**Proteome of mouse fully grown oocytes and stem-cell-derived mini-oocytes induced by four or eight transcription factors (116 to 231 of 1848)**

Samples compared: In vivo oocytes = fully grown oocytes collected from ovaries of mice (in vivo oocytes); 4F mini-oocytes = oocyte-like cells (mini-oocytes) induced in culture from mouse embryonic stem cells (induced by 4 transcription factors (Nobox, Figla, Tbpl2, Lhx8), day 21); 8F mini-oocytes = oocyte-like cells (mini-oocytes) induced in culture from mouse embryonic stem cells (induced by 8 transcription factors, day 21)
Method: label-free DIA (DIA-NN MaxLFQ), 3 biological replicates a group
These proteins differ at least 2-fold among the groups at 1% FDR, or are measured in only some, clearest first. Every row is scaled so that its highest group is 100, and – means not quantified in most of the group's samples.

| symbol | In vivo oocytes | 4F mini-oocytes | 8F mini-oocytes |
| --- | --- | --- | --- |
| Tmt1a3 | 100 | 12 | 10 |
| Hnrnpc | 15 | 97 | 100 |
| Alyref | 10 | 100 | 91 |
| Ahnak | – | 8 | 100 |
| Anxa5 | 9 | 27 | 100 |
| Oog3 | 100 | 7 | 12 |
| Blvrb | 10 | 100 | 84 |
| Hmgn5 | 14 | 83 | 100 |
| Polr2g | 100 | 12 | 12 |
| Tubal3 | 100 | 3 | 8 |
| Itpr1 | 100 | 12 | 16 |
| Pgs1 | 100 | 13 | 27 |
| Gtse1 | 100 | 19 | 13 |
| Lnx2 | 100 | 13 | 16 |
| Fbxw15 | 100 | 11 | 11 |
| Smarcal1 | 100 | 3 | 4 |
| Xirp2 | – | 7 | 100 |
| Gulo | 13 | 94 | 100 |
| Trim36 | 100 | 12 | 21 |
| Oas1e | 100 | 12 | 14 |
| Nlrp4f | 100 | 13 | 20 |
| Anxa1 | – | 6 | 100 |
| Rngtt | 12 | 97 | 100 |
| Add1 | 100 | 20 | 15 |
| Gpx3 | 100 | 12 | 11 |
| Cks2 | 100 | 11 | 11 |
| Engase | 14 | 82 | 100 |
| Itga5 | – | 7 | 100 |
| Phgdh | 13 | 100 | 96 |
| Krt18 | – | 7 | 100 |
| Ccdc69 | 100 | 8 | – |
| Myzap | – | 100 | 4 |
| Sbno1 | 13 | 100 | 83 |
| Aspm | 100 | 7 | 10 |
| Gemin5 | 12 | 100 | 82 |
| Nelfb | 13 | 100 | 84 |
| Slc4a2 | 15 | 47 | 100 |
| Pls3 | 10 | 100 | 60 |
| Fam177a1 | 100 | 13 | 14 |
| Cpa1 | 100 | 10 | 12 |
| Amn1 | 100 | 13 | 11 |
| Rtf1 | 12 | 100 | 71 |
| Anxa4 | 10 | 13 | 100 |
| Lasp1 | – | 6 | 100 |
| Lgals9 | – | 7 | 100 |
| Wipf2 | 6 | 100 | 70 |
| Gnpda2 | 100 | 16 | 20 |
| Nelfcd | 13 | 100 | 94 |
| Mbl2 | 100 | 10 | – |
| Q922C1 | 100 | 10 | – |
| Rufy1 | 100 | 18 | 19 |
| Syt7 | 100 | 18 | 10 |
| Mtch1 | 100 | 6 | 14 |
| Padi2 | 14 | 100 | 58 |
| Pla2g4c | 100 | 19 | 22 |
| Hyi | 100 | 11 | 10 |
| Pank2 | 100 | 22 | 15 |
| Miox | 100 | 14 | 18 |
| Tacc2 | 100 | 13 | 15 |
| Rnf11 | 17 | 92 | 100 |
| Sod1 | 100 | 14 | 11 |
| Fbxw24 | 100 | 17 | 15 |
| Cdo1 | 100 | – | 7 |
| Srsf11 | 9 | 100 | 80 |
| Ewsr1 | 14 | 100 | 76 |
| Nin | 100 | 17 | 15 |
| Nacc1 | 11 | 100 | 72 |
| Asl | 14 | 63 | 100 |
| Dpp7 | 9 | 100 | 51 |
| Clic1 | 10 | 16 | 100 |
| Nlrp4e | 100 | 20 | 18 |
| Mrps7 | 9 | 87 | 100 |
| Gatad2b | 11 | 100 | 93 |
| Atg5 | 100 | 13 | 22 |
| Glb1 | 11 | 89 | 100 |
| Klhl22 | 14 | 75 | 100 |
| Akr1b1 | 100 | 9 | 13 |
| Sgsm1 | 100 | 14 | 7 |
| Far1 | 100 | 16 | 27 |
| Pdlim1 | 55 | 16 | 100 |
| Prmt9 | 9 | 100 | 99 |
| Vps33a | 9 | 94 | 100 |
| Cul7 | – | 9 | 100 |
| Fahd2a | 100 | 17 | 22 |
| Bcat2 | 11 | 100 | 67 |
| Tom1 | 14 | 94 | 100 |
| Kctd3 | 100 | 24 | 17 |
| Specc1l | 100 | 15 | 19 |
| Ap1m2 | 100 | 18 | 15 |
| Myom2 | 100 | 16 | 13 |
| Dhrs9 | – | 7 | 100 |
| S100a11 | – | 9 | 100 |
| Uaca | 15 | 76 | 100 |
| Myl4 | 11 | 11 | 100 |
| Isca2 | 17 | 100 | 89 |
| Sorcs2 | – | 11 | 100 |
| Crym | 100 | 10 | 27 |
| Bace2 | 100 | 9 | – |
| Xxylt1 | 14 | 100 | 72 |
| Llgl2 | – | 10 | 100 |
| Ilf2 | 9 | 100 | 99 |
| Stk10 | 51 | 13 | 100 |
| Resf1 | 100 | 6 | – |
| Rap2c | 14 | 29 | 100 |
| Ugdh | 93 | 18 | 100 |
| Pin1rt1 | 100 | 11 | 15 |
| Rhpn2 | 100 | 22 | 17 |
| Ms4a1 | 100 | 11 | 9 |
| Tbk1 | 15 | 100 | 75 |
| Cep164 | 100 | 19 | 14 |
| Trim27 | 18 | 100 | 84 |
| Gyg1 | 100 | 7 | 17 |
| Med24 | 15 | 100 | 94 |
| Nxf7 | – | 9 | 100 |
| Polr2d | 100 | 19 | 15 |
| Eps8 | 100 | 13 | 17 |